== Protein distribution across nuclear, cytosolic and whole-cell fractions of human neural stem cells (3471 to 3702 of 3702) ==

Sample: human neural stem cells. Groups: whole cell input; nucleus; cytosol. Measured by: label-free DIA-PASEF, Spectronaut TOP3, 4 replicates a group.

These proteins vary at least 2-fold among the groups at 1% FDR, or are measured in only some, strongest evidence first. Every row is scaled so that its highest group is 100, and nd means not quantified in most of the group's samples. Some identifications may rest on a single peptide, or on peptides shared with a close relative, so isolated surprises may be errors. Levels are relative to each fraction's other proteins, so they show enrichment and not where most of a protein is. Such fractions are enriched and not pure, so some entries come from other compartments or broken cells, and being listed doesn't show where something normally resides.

- DGUOK, Deoxyguanosine kinase, mitochondrial | whole cell input = 93, nucleus = 46, cytosol = 100
- CDC42BPG, Serine/threonine-protein kinase MRCK gamma | whole cell input = 46, nucleus = nd, cytosol = 100
- CCT4, T-complex protein 1 subunit delta | whole cell input = 92, nucleus = 48, cytosol = 100
- BAD, Bcl2-associated agonist of cell death | whole cell input = 100, nucleus = 44, cytosol = 96
- DENND10, DENN domain-containing protein 10 | whole cell input = 78, nucleus = 44, cytosol = 100
- EPHB4, Ephrin type-B receptor 4 | whole cell input = 68, nucleus = 100, cytosol = 48
- COL5A1, Collagen alpha-1(V) chain | whole cell input = 43, nucleus = 100, cytosol = 41
- GLRX5, Glutaredoxin-related protein 5, mitochondrial | whole cell input = 100, nucleus = 41, cytosol = 98
- GPS1, COP9 signalosome complex subunit 1 | whole cell input = 94, nucleus = 47, cytosol = 100
- PPP2R2A, Serine/threonine-protein phosphatase 2A 55 kDa regulatory subunit B alpha isoform | whole cell input = 99, nucleus = 49, cytosol = 100
- DMD, Dystrophin | whole cell input = 89, nucleus = 49, cytosol = 100
- FBXO42, F-box only protein 42 | whole cell input = 72, nucleus = 48, cytosol = 100
- TMEM164, Transmembrane protein 164 | whole cell input = 100, nucleus = 78, cytosol = 50
- MRPS18A, Large ribosomal subunit protein mL66 | whole cell input = 100, nucleus = 44, cytosol = 97
- CNNM2, Metal transporter CNNM2 | whole cell input = 57, nucleus = 100, cytosol = 47
- ATP6V1G1, V-type proton ATPase subunit G 1 | whole cell input = 92, nucleus = 43, cytosol = 100
- ZNF830, Zinc finger protein 830 | whole cell input = 55, nucleus = 100, cytosol = 49
- MUTYH, Adenine DNA glycosylase | whole cell input = 48, nucleus = 100, cytosol = 52
- ACADVL, Very long-chain specific acyl-CoA dehydrogenase, mitochondrial | whole cell input = 100, nucleus = 46, cytosol = 99
- SLC45A4, Solute carrier family 45 member 4 | whole cell input = 40, nucleus = 100, cytosol = nd
- SMIM20, Small integral membrane protein 20 | whole cell input = 100, nucleus = 41, cytosol = 66
- CEBPZ, CCAAT/enhancer-binding protein zeta | whole cell input = 48, nucleus = 100, cytosol = 41
- LSM11, U7 snRNA-associated Sm-like protein LSm11 | whole cell input = 50, nucleus = 100, cytosol = 48
- ATP6V1G2, V-type proton ATPase subunit G 2 | whole cell input = 74, nucleus = 47, cytosol = 100
- TSHZ2, Teashirt homolog 2 | whole cell input = 43, nucleus = 100, cytosol = nd
- CAB39L, Calcium-binding protein 39-like | whole cell input = 74, nucleus = 43, cytosol = 100
- RBPMS2, RNA-binding protein with multiple splicing 2 | whole cell input = 83, nucleus = 100, cytosol = 45
- ALKBH4, Alpha-ketoglutarate-dependent dioxygenase alkB homolog 4 | whole cell input = 80, nucleus = 47, cytosol = 100
- CFAP298, Cilia- and flagella-associated protein 298 | whole cell input = 92, nucleus = 49, cytosol = 100
- UXT, Protein UXT | whole cell input = 81, nucleus = 45, cytosol = 100
- LSS, Lanosterol synthase | whole cell input = 99, nucleus = 47, cytosol = 100
- PDCD5, Programmed cell death protein 5 | whole cell input = 90, nucleus = 43, cytosol = 100
- WASHC5, WASH complex subunit 5 | whole cell input = 78, nucleus = 48, cytosol = 100
- NEXN, Nexilin | whole cell input = 43, nucleus = 100, cytosol = 48
- FHL1, Four and a half LIM domains protein 1 | whole cell input = 78, nucleus = 45, cytosol = 100
- FKBP14, Peptidyl-prolyl cis-trans isomerase FKBP14 | whole cell input = 100, nucleus = 42, cytosol = 91
- WDR7, WD repeat-containing protein 7 | whole cell input = 80, nucleus = 47, cytosol = 100
- CINP, Cyclin-dependent kinase 2-interacting protein | whole cell input = 58, nucleus = 100, cytosol = 43
- ZNF85, Zinc finger protein 85 | whole cell input = 47, nucleus = 100, cytosol = 54
- BLOC1S6, Biogenesis of lysosome-related organelles complex 1 subunit 6 | whole cell input = 82, nucleus = 49, cytosol = 100
- LACTB, Serine beta-lactamase-like protein LACTB, mitochondrial | whole cell input = 64, nucleus = 100, cytosol = 50
- ADO, 2-aminoethanethiol dioxygenase | whole cell input = 96, nucleus = 49, cytosol = 100
- HERC4, Probable E3 ubiquitin-protein ligase HERC4 | whole cell input = 83, nucleus = 50, cytosol = 100
- ERMP1, Endoplasmic reticulum metallopeptidase 1 | whole cell input = 85, nucleus = 100, cytosol = 45
- XYLB, Xylulose kinase | whole cell input = 64, nucleus = 41, cytosol = 100
- FLVCR1, Choline/ethanolamine transporter FLVCR1 | whole cell input = 60, nucleus = 100, cytosol = 41
- ZC3H10, Zinc finger CCCH domain-containing protein 10 | whole cell input = 48, nucleus = 100, cytosol = 51
- ZMIZ1, Zinc finger MIZ domain-containing protein 1 | whole cell input = 85, nucleus = 47, cytosol = 100
- OTUD7B, OTU domain-containing protein 7B | whole cell input = 86, nucleus = 49, cytosol = 100
- NSDHL, Sterol-4-alpha-carboxylate 3-dehydrogenase, decarboxylating | whole cell input = 89, nucleus = 43, cytosol = 100
- RCBTB2, RCC1 and BTB domain-containing protein 2 | whole cell input = 73, nucleus = 42, cytosol = 100
- KIAA1671, Uncharacterized protein KIAA1671 | whole cell input = 62, nucleus = 100, cytosol = 46
- UBE2N, Ubiquitin-conjugating enzyme E2 N | whole cell input = 97, nucleus = 45, cytosol = 100
- CLCN4, H(+)/Cl(-) exchange transporter 4 | whole cell input = 62, nucleus = 100, cytosol = 42
- PIGS, GPI-anchor transamidase component PIGS | whole cell input = 69, nucleus = 100, cytosol = 48
- RRP36, Ribosomal RNA processing protein 36 homolog | whole cell input = 60, nucleus = 100, cytosol = 45
- PI4KB, Phosphatidylinositol 4-kinase beta | whole cell input = 81, nucleus = 43, cytosol = 100
- FZD3, Frizzled-3 | whole cell input = 69, nucleus = 100, cytosol = 48
- SEC11A, Signal peptidase complex catalytic subunit SEC11A | whole cell input = 81, nucleus = 100, cytosol = 49
- ARFGAP1, ADP-ribosylation factor GTPase-activating protein 1 | whole cell input = 100, nucleus = 49, cytosol = 90
- NIPSNAP1, Protein NipSnap homolog 1 | whole cell input = 97, nucleus = 49, cytosol = 100
- ENOSF1, Mitochondrial enolase superfamily member 1 | whole cell input = 98, nucleus = 50, cytosol = 100
- NDUFB11, NADH dehydrogenase [ubiquinone] 1 beta subcomplex subunit 11, mitochondrial | whole cell input = 100, nucleus = 49, cytosol = 94
- MPDZ, Multiple PDZ domain protein | whole cell input = 56, nucleus = 100, cytosol = 42
- FASTKD1, FAST kinase domain-containing protein 1, mitochondrial | whole cell input = 47, nucleus = 100, cytosol = 48
- PLD3, 5'-3' exonuclease PLD3 | whole cell input = 84, nucleus = 47, cytosol = 100
- ZBTB22, Zinc finger and BTB domain-containing protein 22 | whole cell input = 48, nucleus = 100, cytosol = 51
- FBXW9, F-box/WD repeat-containing protein 9 | whole cell input = 80, nucleus = 42, cytosol = 100
- FAM136A, Protein FAM136A | whole cell input = 82, nucleus = 44, cytosol = 100
- SLC43A2, Large neutral amino acids transporter small subunit 4 | whole cell input = 64, nucleus = 100, cytosol = 50
- BOD1, Biorientation of chromosomes in cell division protein 1 | whole cell input = 79, nucleus = 46, cytosol = 100
- SORCS1, VPS10 domain-containing receptor SorCS1 | whole cell input = 73, nucleus = 100, cytosol = 46
- PEX1, Peroxisomal ATPase PEX1 | whole cell input = 81, nucleus = 46, cytosol = 100
- APBA2, Amyloid-beta A4 precursor protein-binding family A member 2 | whole cell input = 91, nucleus = 44, cytosol = 100
- PAN2, PAN2-PAN3 deadenylation complex catalytic subunit PAN2 | whole cell input = 86, nucleus = 46, cytosol = 100
- VRK2, Serine/threonine-protein kinase VRK2 | whole cell input = 66, nucleus = 100, cytosol = 47
- SMIM26, Small integral membrane protein 26 | whole cell input = 98, nucleus = 47, cytosol = 100
- AP5M1, AP-5 complex subunit mu-1 | whole cell input = 89, nucleus = 50, cytosol = 100
- NCAPH, Condensin complex subunit 2 | whole cell input = 92, nucleus = 49, cytosol = 100
- STAT3, Signal transducer and activator of transcription 3 | whole cell input = 99, nucleus = 48, cytosol = 100
- RBM10, RNA-binding protein 10 | whole cell input = 60, nucleus = 100, cytosol = 50
- SEC23A, Protein transport protein Sec23A | whole cell input = 91, nucleus = 49, cytosol = 100
- ANTXR1, Anthrax toxin receptor 1 | whole cell input = 60, nucleus = 100, cytosol = 49
- CD2AP, CD2-associated protein | whole cell input = 78, nucleus = 47, cytosol = 100
- AHI1, Jouberin | whole cell input = 62, nucleus = 100, cytosol = 47
- DNAJC9, DnaJ homolog subfamily C member 9 | whole cell input = 54, nucleus = 100, cytosol = 45
- SCRN3, Secernin-3 | whole cell input = 80, nucleus = 46, cytosol = 100
- SEC61G, Protein transport protein Sec61 subunit gamma | whole cell input = 63, nucleus = 100, cytosol = 44
- YTHDF1, YTH domain-containing family protein 1 | whole cell input = 91, nucleus = 49, cytosol = 100
- ZNF207, BUB3-interacting and GLEBS motif-containing protein ZNF207 | whole cell input = 56, nucleus = 100, cytosol = 46
- PSEN1, Presenilin-1 | whole cell input = 68, nucleus = 100, cytosol = 47
- REL, Proto-oncogene c-Rel | whole cell input = 80, nucleus = 48, cytosol = 100
- PTP4A3, Protein tyrosine phosphatase type IVA 3 | whole cell input = 49, nucleus = 100, cytosol = 58
- SARS2, Serine--tRNA ligase, mitochondrial | whole cell input = 47, nucleus = 100, cytosol = 49
- TIMP3, Metalloproteinase inhibitor 3 | whole cell input = 47, nucleus = 100, cytosol = 42
- SPCS2, Signal peptidase complex subunit 2 | whole cell input = 87, nucleus = 100, cytosol = 50
- CRYBA1, Beta-crystallin A3 | whole cell input = 98, nucleus = 44, cytosol = 100
- MSH6, DNA mismatch repair protein Msh6 | whole cell input = 60, nucleus = 100, cytosol = 48
- MFSD10, Major facilitator superfamily domain-containing protein 10 | whole cell input = 90, nucleus = 100, cytosol = 49
- RGS10, Regulator of G-protein signaling 10 | whole cell input = 84, nucleus = 44, cytosol = 100
- NCOR1, Nuclear receptor corepressor 1 | whole cell input = 54, nucleus = 100, cytosol = 49
- TMEM260, Protein O-mannosyl-transferase TMEM260 | whole cell input = 64, nucleus = 100, cytosol = 48
- ANKHD1, Ankyrin repeat and KH domain-containing protein 1 | whole cell input = 84, nucleus = 47, cytosol = 100
- SLC26A2, Sulfate transporter | whole cell input = 56, nucleus = 100, cytosol = 43
- RBX1, E3 ubiquitin-protein ligase RBX1 | whole cell input = 87, nucleus = 45, cytosol = 100
- UBE2E3, Ubiquitin-conjugating enzyme E2 E3 | whole cell input = 88, nucleus = 45, cytosol = 100
- PKDCC, Extracellular tyrosine-protein kinase PKDCC | whole cell input = 50, nucleus = 100, cytosol = 52
- NAA15, N-alpha-acetyltransferase 15, NatA auxiliary subunit | whole cell input = 100, nucleus = 49, cytosol = 98
- CARS2, Probable cysteine--tRNA ligase, mitochondrial | whole cell input = 90, nucleus = 44, cytosol = 100
- COPS7B, COP9 signalosome complex subunit 7b | whole cell input = 100, nucleus = 47, cytosol = 98
- XPA, DNA repair protein complementing XP-A cells | whole cell input = 55, nucleus = 100, cytosol = 48
- RANBP1, Ran-specific GTPase-activating protein | whole cell input = 100, nucleus = 49, cytosol = 100
- OPTN, Optineurin | whole cell input = 64, nucleus = 44, cytosol = 100
- DEPDC5, GATOR1 complex protein DEPDC5 | whole cell input = 80, nucleus = 46, cytosol = 100
- ASPH, Aspartyl/asparaginyl beta-hydroxylase | whole cell input = 55, nucleus = 100, cytosol = 48
- SNX12, Sorting nexin-12 | whole cell input = 99, nucleus = 47, cytosol = 100
- MYH13, Myosin-13 | whole cell input = 45, nucleus = 100, cytosol = 64
- ADCY6, Adenylate cyclase type 6 | whole cell input = 57, nucleus = 100, cytosol = 44
- MYDGF, Myeloid-derived growth factor | whole cell input = 97, nucleus = 47, cytosol = 100
- ZNF106, Zinc finger protein 106 | whole cell input = 54, nucleus = 100, cytosol = 44
- METTL2A, tRNA N(3)-cytidine methyltransferase METTL2A | whole cell input = 87, nucleus = 48, cytosol = 100
- EGFR, Epidermal growth factor receptor | whole cell input = 55, nucleus = 100, cytosol = 43
- AP3M1, AP-3 complex subunit mu-1 | whole cell input = 82, nucleus = 45, cytosol = 100
- VKORC1, Vitamin K epoxide reductase complex subunit 1 | whole cell input = 100, nucleus = 90, cytosol = 49
- ZHX1, Zinc fingers and homeoboxes protein 1 | whole cell input = 44, nucleus = 100, cytosol = 55
- ZNRD2, Protein ZNRD2 | whole cell input = 80, nucleus = 44, cytosol = 100
- DIRAS1, GTP-binding protein Di-Ras1 | whole cell input = 76, nucleus = 45, cytosol = 100
- OSTF1, Osteoclast-stimulating factor 1 | whole cell input = 86, nucleus = 44, cytosol = 100
- ATP6AP1, V-type proton ATPase subunit S1 | whole cell input = 56, nucleus = 100, cytosol = 48
- AP3D1, AP-3 complex subunit delta-1 | whole cell input = 89, nucleus = 48, cytosol = 100
- TATDN2, 3'-5' RNA nuclease TATDN2 | whole cell input = 61, nucleus = 100, cytosol = 49
- TRIOBP, TRIO and F-actin-binding protein | whole cell input = 48, nucleus = 100, cytosol = 48
- MRPL9, Large ribosomal subunit protein bL9m | whole cell input = 92, nucleus = 48, cytosol = 100
- MTRF1, Peptide chain release factor 1, mitochondrial | whole cell input = 50, nucleus = 100, cytosol = 52
- PAPOLG, Poly(A) polymerase gamma | whole cell input = 50, nucleus = 100, cytosol = 47
- NUP58, Nucleoporin p58/p45 | whole cell input = 55, nucleus = 100, cytosol = 49
- ADAM10, Disintegrin and metalloproteinase domain-containing protein 10 | whole cell input = 58, nucleus = 100, cytosol = 48
- UBE4A, Ubiquitin conjugation factor E4 A | whole cell input = 95, nucleus = 48, cytosol = 100
- BCL10, B-cell lymphoma/leukemia 10 | whole cell input = 96, nucleus = 50, cytosol = 100
- SLC20A1, Sodium-dependent phosphate transporter 1 | whole cell input = 62, nucleus = 100, cytosol = 47
- RGPD5, RANBP2-like and GRIP domain-containing protein 5/6 | whole cell input = 73, nucleus = 100, cytosol = 47
- TMEM129, E3 ubiquitin-protein ligase TM129 | whole cell input = 52, nucleus = 100, cytosol = 48
- MED30, Mediator of RNA polymerase II transcription subunit 30 | whole cell input = 79, nucleus = 50, cytosol = 100
- ZCCHC10, Zinc finger CCHC domain-containing protein 10 | whole cell input = 49, nucleus = 100, cytosol = 54
- PGGT1B, Geranylgeranyl transferase type-1 subunit beta | whole cell input = 79, nucleus = 46, cytosol = 100
- NUP93, Nuclear pore complex protein Nup93 | whole cell input = 64, nucleus = 100, cytosol = 50
- RAD51, DNA repair protein RAD51 homolog 1 | whole cell input = 93, nucleus = 47, cytosol = 100
- MTERF1, Transcription termination factor 1, mitochondrial | whole cell input = 53, nucleus = 100, cytosol = 48
- CHCHD3, MICOS complex subunit MIC19 | whole cell input = 100, nucleus = 46, cytosol = 98
- STRBP, Spermatid perinuclear RNA-binding protein | whole cell input = 56, nucleus = 100, cytosol = 48
- PRMT6, Protein arginine N-methyltransferase 6 | whole cell input = 89, nucleus = 46, cytosol = 100
- DPAGT1, UDP-N-acetylglucosamine--dolichyl-phosphate N-acetylglucosaminephosphotransferase | whole cell input = 100, nucleus = 65, cytosol = 49
- KATNAL1, Katanin p60 ATPase-containing subunit A-like 1 | whole cell input = 92, nucleus = 48, cytosol = 100
- COPS5, COP9 signalosome complex subunit 5 | whole cell input = 93, nucleus = 46, cytosol = 100
- TMEM63B, Mechanosensitive cation channel TMEM63B | whole cell input = 52, nucleus = 100, cytosol = 46
- OTUD5, OTU domain-containing protein 5 | whole cell input = 87, nucleus = 48, cytosol = 100
- RETREG3, Reticulophagy regulator 3 | whole cell input = 96, nucleus = 46, cytosol = 100
- ZNF669, Zinc finger protein 669 | whole cell input = 62, nucleus = 100, cytosol = 44
- DOLK, Dolichol kinase | whole cell input = 82, nucleus = 100, cytosol = 50
- AZGP1, Zinc-alpha-2-glycoprotein | whole cell input = 64, nucleus = 100, cytosol = 47
- NYNRIN, Protein NYNRIN | whole cell input = 56, nucleus = 100, cytosol = 48
- HUNK, Hormonally up-regulated neu tumor-associated kinase | whole cell input = 78, nucleus = 46, cytosol = 100
- MAPKAPK2, MAP kinase-activated protein kinase 2 | whole cell input = 85, nucleus = 49, cytosol = 100
- LMF1, Lipase maturation factor 1 | whole cell input = 64, nucleus = 100, cytosol = 48
- TAOK2, Serine/threonine-protein kinase TAO2 | whole cell input = 55, nucleus = 100, cytosol = 46
- EML4, Echinoderm microtubule-associated protein-like 4 | whole cell input = 91, nucleus = 48, cytosol = 100
- SAP30, Histone deacetylase complex subunit SAP30 | whole cell input = 51, nucleus = 100, cytosol = 46
- SCLY, Selenocysteine lyase | whole cell input = 83, nucleus = 46, cytosol = 100
- SENP7, Sentrin-specific protease 7 | whole cell input = 60, nucleus = 100, cytosol = 46
- NUP107, Nuclear pore complex protein Nup107 | whole cell input = 70, nucleus = 100, cytosol = 48
- HSPBP1, Hsp70-binding protein 1 | whole cell input = 100, nucleus = 48, cytosol = 97
- HTATSF1, 17S U2 SnRNP complex component HTATSF1 | whole cell input = 92, nucleus = 48, cytosol = 100
- IFITM3, Interferon-induced transmembrane protein 3 | whole cell input = 60, nucleus = 100, cytosol = 45
- ACBD6, Acyl-CoA-binding domain-containing protein 6 | whole cell input = 100, nucleus = 47, cytosol = 78
- MPZL1, Myelin protein zero-like protein 1 | whole cell input = 60, nucleus = 100, cytosol = 49
- CPSF2, Cleavage and polyadenylation specificity factor subunit 2 | whole cell input = 51, nucleus = 100, cytosol = 46
- BLOC1S4, Biogenesis of lysosome-related organelles complex 1 subunit 4 | whole cell input = 98, nucleus = 45, cytosol = 100
- NQO1, NAD(P)H dehydrogenase [quinone] 1 | whole cell input = 100, nucleus = 47, cytosol = 98
- MTRFR, Mitochondrial translation release factor in rescue | whole cell input = 47, nucleus = 100, cytosol = 50
- CERS5, Ceramide synthase 5 | whole cell input = 70, nucleus = 100, cytosol = 49
- VANGL1, Vang-like protein 1 | whole cell input = 57, nucleus = 100, cytosol = 47
- TBC1D23, TBC1 domain family member 23 | whole cell input = 69, nucleus = 46, cytosol = 100
- SLC25A29, Mitochondrial basic amino acids transporter | whole cell input = 100, nucleus = 47, cytosol = 96
- PRIM1, DNA primase small subunit | whole cell input = 95, nucleus = 50, cytosol = 100
- COX6C, Cytochrome c oxidase subunit 6C | whole cell input = 100, nucleus = 49, cytosol = 78
- CMTM4, CKLF-like MARVEL transmembrane domain-containing protein 4 | whole cell input = 71, nucleus = 100, cytosol = 49
- RTL8C, Retrotransposon Gag-like protein 8C | whole cell input = 83, nucleus = 49, cytosol = 100
- POLM, DNA-directed DNA/RNA polymerase mu | whole cell input = 47, nucleus = 100, cytosol = 81
- SCAMP1, Secretory carrier-associated membrane protein 1 | whole cell input = 58, nucleus = 100, cytosol = 48
- CISD2, CDGSH iron-sulfur domain-containing protein 2 | whole cell input = 76, nucleus = 100, cytosol = 48
- PHF21A, PHD finger protein 21A | whole cell input = 51, nucleus = 100, cytosol = 47
- FRYL, Protein furry homolog-like | whole cell input = 100, nucleus = 49, cytosol = 98
- WIPI2, WD repeat domain phosphoinositide-interacting protein 2 | whole cell input = 100, nucleus = 47, cytosol = 98
- EFNA2, Ephrin-A2 | whole cell input = 60, nucleus = 100, cytosol = 48
- NPAT, Protein NPAT | whole cell input = 53, nucleus = 100, cytosol = 47
- TPRN, Taperin | whole cell input = 54, nucleus = 100, cytosol = 48
- ZC2HC1A, Zinc finger C2HC domain-containing protein 1A | whole cell input = 96, nucleus = 49, cytosol = 100
- RCE1, CAAX prenyl protease 2 | whole cell input = 67, nucleus = 100, cytosol = 48
- POTEKP, Putative beta-actin-like protein 3 | whole cell input = 56, nucleus = 100, cytosol = 49
- CASK, Peripheral plasma membrane protein CASK | whole cell input = 63, nucleus = 100, cytosol = 49
- GTF2A2, Transcription initiation factor IIA subunit 2 | whole cell input = 91, nucleus = 47, cytosol = 100
- WDR44, WD repeat-containing protein 44 | whole cell input = 90, nucleus = 49, cytosol = 100
- AMPD1, AMP deaminase 1 | whole cell input = 48, nucleus = 100, cytosol = nd
- CUL3, Cullin-3 | whole cell input = 100, nucleus = 47, cytosol = 99
- NUDT12, NAD-capped RNA hydrolase NUDT12 | whole cell input = 79, nucleus = 47, cytosol = 100
- NENF, Neudesin | whole cell input = 95, nucleus = 48, cytosol = 100
- DDX3Y, ATP-dependent RNA helicase DDX3Y | whole cell input = 71, nucleus = 100, cytosol = 49
- ARPIN, Arpin | whole cell input = 73, nucleus = 50, cytosol = 100
- MAP7D3, MAP7 domain-containing protein 3 | whole cell input = 59, nucleus = 100, cytosol = 48
- AIFM1, Apoptosis-inducing factor 1, mitochondrial | whole cell input = 92, nucleus = 50, cytosol = 100
- POLR1E, DNA-directed RNA polymerase I subunit RPA49 | whole cell input = 48, nucleus = 100, cytosol = 48
- FBXL12, F-box/LRR-repeat protein 12 | whole cell input = 59, nucleus = 100, cytosol = 49
- ODF2, Outer dense fiber protein 2 | whole cell input = 49, nucleus = 100, cytosol = 65
- LPAR2, Lysophosphatidic acid receptor 2 | whole cell input = 100, nucleus = 90, cytosol = 48
- PRNP, Major prion protein | whole cell input = 75, nucleus = 100, cytosol = 47
- POM121, Nuclear envelope pore membrane protein POM 121 | whole cell input = 79, nucleus = 100, cytosol = 48
- PEMT, Phosphatidylethanolamine N-methyltransferase | whole cell input = 100, nucleus = 72, cytosol = 49
- ARSB, Arylsulfatase B | whole cell input = 93, nucleus = 49, cytosol = 100
- KCTD1, BTB/POZ domain-containing protein KCTD1 | whole cell input = 49, nucleus = 100, cytosol = 58
- OGFOD3, 2-oxoglutarate and iron-dependent oxygenase domain-containing protein 3 | whole cell input = 68, nucleus = 100, cytosol = 50
- PRR14L, Protein PRR14L | whole cell input = 48, nucleus = 66, cytosol = 100
- TOMM5, Mitochondrial import receptor subunit TOM5 homolog | whole cell input = 93, nucleus = 49, cytosol = 100
- NOP16, Nucleolar protein 16 | whole cell input = 50, nucleus = 100, cytosol = 49
- NFATC1, Nuclear factor of activated T-cells, cytoplasmic 1 | whole cell input = 50, nucleus = 100, cytosol = 50
- PIGX, GPI alpha-1,4-mannosyltransferase I, stabilizing subunit | whole cell input = 76, nucleus = 100, cytosol = 49
- DLD, Dihydrolipoyl dehydrogenase, mitochondrial | whole cell input = 94, nucleus = 50, cytosol = 100
- COPS6, COP9 signalosome complex subunit 6 | whole cell input = 91, nucleus = 50, cytosol = 100
- EFNA5, Ephrin-A5 | whole cell input = 53, nucleus = 100, cytosol = 49
- MT-ND6, NADH-ubiquinone oxidoreductase chain 6 | whole cell input = 100, nucleus = 50, cytosol = 70
- FBXO22, F-box only protein 22 | whole cell input = 91, nucleus = 50, cytosol = 100
- CYP2J2, Cytochrome P450 2J2 | whole cell input = 56, nucleus = nd, cytosol = 100
- PLK4, Serine/threonine-protein kinase PLK4 | whole cell input = 86, nucleus = nd, cytosol = 100